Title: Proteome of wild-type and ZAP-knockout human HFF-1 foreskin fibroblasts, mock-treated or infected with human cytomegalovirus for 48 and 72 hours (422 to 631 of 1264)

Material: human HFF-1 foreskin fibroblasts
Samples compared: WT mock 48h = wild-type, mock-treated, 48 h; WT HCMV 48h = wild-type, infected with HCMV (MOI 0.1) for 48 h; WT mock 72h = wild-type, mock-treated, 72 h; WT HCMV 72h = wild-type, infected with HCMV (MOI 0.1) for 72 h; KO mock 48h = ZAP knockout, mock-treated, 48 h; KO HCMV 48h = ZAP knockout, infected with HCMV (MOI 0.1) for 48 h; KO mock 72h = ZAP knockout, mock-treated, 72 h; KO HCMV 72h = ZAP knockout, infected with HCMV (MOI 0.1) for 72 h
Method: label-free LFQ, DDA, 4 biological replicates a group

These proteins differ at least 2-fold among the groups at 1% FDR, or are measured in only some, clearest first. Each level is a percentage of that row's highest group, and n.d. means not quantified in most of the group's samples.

Gene,Protein name,WT mock 48h,WT HCMV 48h,WT mock 72h,WT HCMV 72h,KO mock 48h,KO HCMV 48h,KO mock 72h,KO HCMV 72h
ANK3,Ankyrin-3,11,n.d.,22,n.d.,n.d.,n.d.,100,n.d.
MICOS13,MICOS complex subunit MIC13,67,61,77,100,27,26,28,42
EML3,Echinoderm microtubule-associated protein-like 3,84,51,100,37,82,68,86,54
DBI,Acyl-CoA-binding protein,96,73,100,62,44,42,51,36
ACAD11,Acyl-CoA dehydrogenase family member 11,48,42,54,48,77,76,100,86
FHL2,Four and a half LIM domains protein 2,69,53,83,37,75,65,100,41
TRIP6,Thyroid receptor-interacting protein 6,97,73,100,65,66,48,50,39
SGCE,Epsilon-sarcoglycan,90,50,94,39,71,42,100,42
INPPL1,"Phosphatidylinositol 3,4,5-trisphosphate 5-phosphatase 2",64,62,63,41,100,74,97,57
PPP1R14B,Protein phosphatase 1 regulatory subunit 14B,100,50,79,37,76,61,54,28
PCDHGC3,Protocadherin gamma-C3,100,40,90,34,82,44,66,36
GATAD2A,Transcriptional repressor p66-alpha,75,100,50,85,65,78,34,65
G6PD,Glucose-6-phosphate 1-dehydrogenase,82,50,92,38,78,63,100,50
RFTN1,Raftlin,88,54,92,47,85,55,100,56
TCEAL4,Transcription elongation factor A protein-like 4,100,68,80,77,58,38,50,32
GSN,Gelsolin,69,53,92,48,80,59,100,53
SEMA7A,Semaphorin-7A,59,71,37,100,55,60,43,87
MSH2,DNA mismatch repair protein Msh2,69,79,59,100,52,64,41,66
AGTRAP,Type-1 angiotensin II receptor-associated protein,31,65,32,56,46,75,44,100
BCAT1,"Branched-chain-amino-acid aminotransferase, cytosolic",74,59,96,34,100,64,90,52
DNAJC1,DnaJ homolog subfamily C member 1,47,100,47,85,44,94,38,87
RETSAT,"All-trans-retinol 13,14-reductase",48,70,42,85,53,72,61,100
CPM,Carboxypeptidase M,77,33,100,35,36,n.d.,57,42
FAT1,Protocadherin Fat 1,64,48,61,49,98,56,100,51
PTP4A2,Protein tyrosine phosphatase type IVA 2,60,39,64,56,88,66,100,71
ALCAM,CD166 antigen,96,69,100,49,97,69,99,50
NFIX,Nuclear factor 1 X-type,82,33,100,29,43,41,53,30
UTP18,U3 small nucleolar RNA-associated protein 18 homolog,43,75,44,100,33,66,40,74
TNKS1BP1,182 kDa tankyrase-1-binding protein,91,76,100,61,71,57,74,48
CARM1,Histone-arginine methyltransferase CARM1,93,69,100,59,74,54,75,48
POR,NADPH--cytochrome P450 reductase,37,66,40,84,38,62,39,100
PLEKHA5,Pleckstrin homology domain-containing family A member 5,91,43,100,25,63,51,68,51
ARL3,ADP-ribosylation factor-like protein 3,100,58,100,41,71,48,66,40
SOD2,"Superoxide dismutase [Mn], mitochondrial",33,75,39,89,42,86,50,100
RBM15,RNA-binding protein 15,69,96,64,100,52,67,46,80
IDH3A,"Isocitrate dehydrogenase [NAD] subunit alpha, mitochondrial",43,73,41,86,39,75,58,100
NUP50,Nuclear pore complex protein Nup50,83,92,61,100,69,84,39,75
HSPH1,Heat shock protein 105 kDa,67,95,53,100,58,78,48,89
RAD21,Double-strand-break repair protein rad21 homolog,81,88,69,100,32,52,47,71
DNAJB12,DnaJ homolog subfamily B member 12,50,100,38,85,45,75,46,76
COTL1,Coactosin-like protein,57,40,66,46,98,59,100,54
TMF1,TATA element modulatory factor,73,100,55,96,61,77,46,74
FKRP,Ribitol 5-phosphate transferase FKRP,28,45,30,39,n.d.,30,100,40
RPRD1B,Regulation of nuclear pre-mRNA domain-containing protein 1B,90,99,71,100,61,67,45,76
SIPA1L1,Signal-induced proliferation-associated 1-like protein 1,90,56,97,47,93,55,100,61
MDN1,Midasin,36,66,47,100,34,47,31,94
ACTC1/ACTA1,"Actin, alpha cardiac muscle 1",83,65,100,45,69,56,74,39
ARFGAP3,ADP-ribosylation factor GTPase-activating protein 3,98,69,100,54,81,62,67,46
MSI2,RNA-binding protein Musashi homolog 2,43,39,50,40,98,70,100,81
SUPV3L1,"ATP-dependent RNA helicase SUPV3L1, mitochondrial",41,64,39,77,37,68,38,100
LRRC15,Leucine-rich repeat-containing protein 15,91,35,70,29,74,38,100,24
SQLE,Squalene monooxygenase,43,59,56,94,30,51,60,100
PML,Protein PML,48,100,48,75,47,83,50,80
PLPP3,Phospholipid phosphatase 3,51,36,100,34,39,29,44,35
GALNS,N-acetylgalactosamine-6-sulfatase,44,32,47,42,62,71,100,78
FUCA1,Tissue alpha-L-fucosidase,38,29,43,46,96,59,80,100
NR3C1,Glucocorticoid receptor,100,96,95,69,65,63,58,40
TUBB2A,Tubulin beta-2A chain,66,50,55,34,79,72,100,69
RIN1,Ras and Rab interactor 1,81,44,83,42,89,71,100,62
ELN,Elastin,100,25,67,17,38,n.d.,23,n.d.
SCIN,Scinderin,50,27,52,32,100,59,91,47
SCARB1,Scavenger receptor class B member 1,32,55,44,78,52,67,62,100
FZD7,Frizzled-7,91,50,93,42,78,36,100,42
ALDH2,"Aldehyde dehydrogenase, mitochondrial",59,68,83,100,42,47,51,66
MPHOSPH10,U3 small nucleolar ribonucleoprotein protein MPP10,77,84,57,100,68,69,43,69
TXNRD1,"Thioredoxin reductase 1, cytoplasmic",99,65,100,48,96,73,95,62
SLC25A20,Mitochondrial carnitine/acylcarnitine carrier protein,42,51,48,61,77,77,88,100
PHACTR4,Phosphatase and actin regulator 4,31,84,37,60,42,100,39,55
PLXND1,Plexin-D1,79,42,100,53,66,38,77,44
SOD3,Extracellular superoxide dismutase [Cu-Zn],n.d.,n.d.,44,31,58,58,100,59
RPA2,Replication protein A 32 kDa subunit,72,78,46,100,54,81,40,79
GXYLT1,Glucoside xylosyltransferase 1,40,72,35,91,39,69,44,100
SLC25A4,ADP/ATP translocase 1,32,56,33,81,46,65,39,100
CASP7,Caspase-7,41,100,51,58,n.d.,39,n.d.,24
AHCTF1,Protein ELYS,72,99,62,100,56,74,44,87
NUDT19,Acyl-coenzyme A diphosphatase NUDT19,48,76,47,85,42,64,54,100
PSMB8,Proteasome subunit beta type-8,64,97,76,100,42,88,50,80
ADPGK,ADP-dependent glucokinase,55,86,58,100,42,67,44,78
AKR1B1,Aldo-keto reductase family 1 member B1,53,49,50,58,83,100,97,84
TFAM,"Transcription factor A, mitochondrial",48,58,52,100,34,66,50,75
GSTM2,Glutathione S-transferase Mu 2,68,48,100,48,69,56,77,42
GRN,Progranulin,42,100,47,86,64,94,66,84
PDS5A,Sister chromatid cohesion protein PDS5 homolog A,62,100,57,86,50,72,47,69
RBBP4,Histone-binding protein RBBP4,73,92,65,100,43,61,36,58
RNF20,E3 ubiquitin-protein ligase BRE1A,63,100,49,97,55,84,43,71
PEAK1,Inactive tyrosine-protein kinase PEAK1,89,58,100,47,68,44,76,38
SHC1,SHC-transforming protein 1,78,35,100,44,82,47,76,43
ATAD3B,ATPase family AAA domain-containing protein 3B,30,92,41,100,37,63,n.d.,74
SLC3A2,Amino acid transporter heavy chain SLC3A2,79,92,66,75,58,90,48,100
NEU1,Sialidase-1,36,54,42,96,57,74,57,100
STXBP2,Syntaxin-binding protein 2,n.d.,77,36,100,n.d.,46,n.d.,73
NEGR1,Neuronal growth regulator 1,87,30,100,39,69,n.d.,76,38
CHD1,Chromodomain-helicase-DNA-binding protein 1,45,75,35,100,41,64,35,81
SLC29A1,Equilibrative nucleoside transporter 1,31,47,18,57,n.d.,100,n.d.,95
HEXIM1,Protein HEXIM1,70,89,67,100,42,55,45,62
SAFB2,Scaffold attachment factor B2,41,82,46,100,37,67,45,69
QPCTL,Glutaminyl-peptide cyclotransferase-like protein,41,46,59,50,64,77,100,72
SMPD1,Sphingomyelin phosphodiesterase,57,42,47,36,95,70,100,59
BACC1,BPTF-associated chromatin complex component 1,99,56,100,49,74,50,74,45
DDX3Y,ATP-dependent RNA helicase DDX3Y,62,74,60,87,31,90,60,100
TRIM22,E3 ubiquitin-protein ligase TRIM22,45,100,42,51,54,73,53,55
TBL3,Transducin beta-like protein 3,72,94,58,100,51,64,48,86
H1-2,Histone H1.2,93,66,100,71,66,50,59,50
CD63,CD63 antigen,44,44,48,47,100,85,99,77
CKAP2,Cytoskeleton-associated protein 2,21,100,n.d.,70,n.d.,53,n.d.,52
MCM4,DNA replication licensing factor MCM4,93,84,72,100,73,69,44,74
RCC2,Protein RCC2,96,97,100,85,68,49,42,46
PATL1,Protein PAT1 homolog 1,66,100,64,91,38,73,46,80
PEX13,Peroxisomal membrane protein PEX13,50,91,41,92,57,93,50,100
PHPT1,14 kDa phosphohistidine phosphatase,100,62,92,39,24,45,66,35
DSTN,Destrin,84,57,100,44,84,60,99,51
TTC17,Tetratricopeptide repeat protein 17,46,84,43,91,40,97,54,100
IGSF8,Immunoglobulin superfamily member 8,50,100,53,97,49,87,55,96
ADISSP,Adipose-secreted signaling protein,73,47,58,39,100,56,74,52
REEP6,Receptor expression-enhancing protein 6,30,30,n.d.,52,n.d.,50,44,100
VDAC2,Non-selective voltage-gated ion channel VDAC2,49,59,56,79,73,83,80,100
WDR46,WD repeat-containing protein 46,60,88,65,100,43,73,39,73
DENR,Density-regulated protein,74,70,100,52,53,47,55,38
NASP,Nuclear autoantigenic sperm protein,81,100,64,90,61,74,47,68
HERC4,Probable E3 ubiquitin-protein ligase HERC4,90,51,77,45,92,58,100,43
IFIT5,Interferon-induced protein with tetratricopeptide repeats 5,47,95,56,91,48,100,56,87
CDH13,Cadherin-13,50,43,63,50,81,66,100,65
ORMDL2,ORM1-like protein 2,52,79,38,63,59,83,47,100
ELAC2,Zinc phosphodiesterase ELAC protein 2,42,80,43,100,56,84,46,90
SSH3,Protein phosphatase Slingshot homolog 3,59,48,100,48,71,55,98,39
REXO2,"Oligoribonuclease, mitochondrial",100,74,96,62,64,50,68,48
RBM4,RNA-binding protein 4,64,75,64,100,50,62,50,86
HDHD2,Haloacid dehalogenase-like hydrolase domain-containing protein 2,44,32,54,38,83,67,100,68
KPNA3,Importin subunit alpha-4,84,80,100,76,64,51,52,49
SEL1L,Protein sel-1 homolog 1,51,73,57,100,37,60,47,85
SEC24A,Protein transport protein Sec24A,49,56,48,79,63,85,64,100
TBC1D10A,TBC1 domain family member 10A,n.d.,17,20,16,34,34,100,21
SEPTIN9,Septin-9,83,53,100,46,77,51,78,44
COX6B1,Cytochrome c oxidase subunit 6B1,46,62,29,91,79,71,78,100
FNBP1,Formin-binding protein 1,100,50,87,46,86,51,74,39
MRPS28,Small ribosomal subunit protein bS1m,35,47,37,66,69,67,49,100
FSCN1,Fascin,70,43,86,43,95,59,100,53
PRXL2A,Peroxiredoxin-like 2A,35,56,41,100,62,66,55,90
CAPG,Macrophage-capping protein,66,50,100,64,59,47,61,45
GPX1,Glutathione peroxidase 1,62,49,63,40,89,71,100,65
PDLIM1,PDZ and LIM domain protein 1,89,61,91,54,100,67,86,46
RNF40,E3 ubiquitin-protein ligase BRE1B,61,90,55,100,45,66,43,66
SERF2,Small EDRK-rich factor 2,80,32,100,25,69,29,51,23
ASS1,Argininosuccinate synthase,69,50,98,46,89,78,100,62
CYTH3,Cytohesin-3,70,60,96,43,93,68,100,49
ARHGEF12,Rho guanine nucleotide exchange factor 12,100,62,86,53,76,58,69,44
CDC5L,Cell division cycle 5-like protein,68,94,66,100,59,69,49,72
AKAP12,A-kinase anchor protein 12,83,73,100,52,57,60,66,47
LSS,Lanosterol synthase,81,59,100,63,62,46,75,53
SSR3,Translocon-associated protein subunit gamma,21,28,33,37,100,66,47,46
EED,Polycomb protein EED,62,98,48,100,52,98,39,88
NDUFAF4,NADH dehydrogenase [ubiquinone] 1 alpha subcomplex assembly factor 4,58,93,38,99,41,55,62,100
PRKG1,cGMP-dependent protein kinase 1,72,43,97,40,100,67,91,54
CLNS1A,Methylosome subunit pICln,53,38,59,48,100,81,92,68
PEX3,Peroxisomal biogenesis factor 3,35,56,48,100,55,66,52,90
TRPV2,Transient receptor potential cation channel subfamily V member 2,60,78,49,99,72,89,69,100
PSMD10,26S proteasome non-ATPase regulatory subunit 10,67,37,89,62,100,66,98,49
MRC2,C-type mannose receptor 2,100,69,94,60,59,45,76,44
UFC1,Ubiquitin-fold modifier-conjugating enzyme 1,78,54,82,48,100,68,86,60
XPOT,Exportin-T,100,55,89,50,62,56,54,41
ACY1,Aminoacylase-1,75,52,100,43,89,61,96,49
PPME1,Protein phosphatase methylesterase 1,75,55,67,44,100,79,90,59
CSRP1,Cysteine and glycine-rich protein 1,92,48,90,42,100,63,94,41
RPL38,Large ribosomal subunit protein eL38,65,55,52,41,100,85,75,54
DERL1,Derlin-1,30,35,34,66,30,64,48,100
SUN2,SUN domain-containing protein 2,88,68,100,64,68,50,69,46
OGDH,2-oxoglutarate dehydrogenase complex component E1,47,76,46,93,56,79,61,100
FKBP5,Peptidyl-prolyl cis-trans isomerase FKBP5,50,61,55,100,36,46,31,49
FBN1,Fibrillin-1,79,43,100,40,80,48,91,43
RRAS,Ras-related protein R-Ras,64,44,78,40,80,56,100,63
LYPLA2,Acyl-protein thioesterase 2,45,51,59,55,88,76,100,67
BAG2,BAG family molecular chaperone regulator 2,82,57,86,50,87,66,100,56
CHTOP,Chromatin target of PRMT1 protein,65,92,79,100,55,60,46,64
GOLM1,Golgi membrane protein 1,57,89,31,100,n.d.,53,53,39
GPR108,Protein GPR108,28,38,45,65,38,73,55,100
CDK5,Cyclin-dependent kinase 5,61,46,72,60,76,78,100,73
MAFF,Transcription factor MafF,40,100,n.d.,85,n.d.,86,31,59
CLINT1,Clathrin interactor 1,78,100,72,79,53,60,48,68
JPT1,Jupiter microtubule associated homolog 1,100,62,58,44,58,44,34,34
YWHAQ,14-3-3 protein theta,99,84,100,62,74,60,64,46
RPE/RPEL1,Ribulose-phosphate 3-epimerase,54,40,53,43,100,70,80,58
SGCB,Beta-sarcoglycan,77,41,100,56,46,55,76,35
CDCP1,CUB domain-containing protein 1,23,61,n.d.,100,42,79,56,76
RDH13,Retinol dehydrogenase 13,46,67,37,100,27,68,40,82
GPX4,Phospholipid hydroperoxide glutathione peroxidase GPX4,95,38,100,37,60,42,65,42
HERC5,E3 ISG15--protein ligase HERC5,n.d.,87,n.d.,52,32,100,n.d.,60
LOXL2,Lysyl oxidase homolog 2,100,81,93,77,84,53,80,50
BCL2L13,Bcl-2-like protein 13,47,94,48,85,46,71,53,100
RPL36,Large ribosomal subunit protein eL36,55,57,66,48,100,85,81,79
SLC6A6,Sodium- and chloride-dependent taurine transporter,100,65,66,62,58,32,58,36
TJP2,Tight junction protein 2,64,100,52,74,58,72,49,65
DCAF13,DDB1- and CUL4-associated factor 13,47,70,37,100,54,81,45,86
SH3BGRL3,SH3 domain-binding glutamic acid-rich-like protein 3,84,62,77,48,100,69,99,52
PAWR,PRKC apoptosis WT1 regulator protein,100,58,97,52,68,52,52,36
SYNPO,Synaptopodin,66,49,93,47,92,50,100,53
PLRG1,Pleiotropic regulator 1,75,100,71,98,47,66,50,72
ADGRA2,Adhesion G protein-coupled receptor A2,36,n.d.,100,20,30,n.d.,42,n.d.
ANKMY2,Ankyrin repeat and MYND domain-containing protein 2,63,27,78,51,78,73,100,53
RRM2B,Ribonucleoside-diphosphate reductase subunit M2 B,39,55,36,35,61,100,90,75
SMURF2,E3 ubiquitin-protein ligase SMURF2,51,58,41,66,100,89,n.d.,92
NEXN,Nexilin,100,66,100,52,87,55,86,49
SMARCC1,SWI/SNF complex subunit SMARCC1,75,100,64,100,54,53,33,68
PPIF,"Peptidyl-prolyl cis-trans isomerase F, mitochondrial",35,75,44,100,54,83,36,92
SYNJ2,Synaptojanin-2,100,62,99,54,78,66,74,48
UBL3,Ubiquitin-like protein 3,45,62,37,62,92,97,64,100
ASNS,Asparagine synthetase [glutamine-hydrolyzing],100,75,94,70,60,86,47,89
PQBP1,Polyglutamine-binding protein 1,77,100,61,64,71,68,35,42
TOMM40,Mitochondrial import receptor subunit TOM40 homolog,55,69,49,87,66,87,64,100
TGM2,Protein-glutamine gamma-glutamyltransferase 2,69,65,66,49,100,94,95,69
DHRS7B,Dehydrogenase/reductase SDR family member 7B,45,63,44,100,59,82,60,97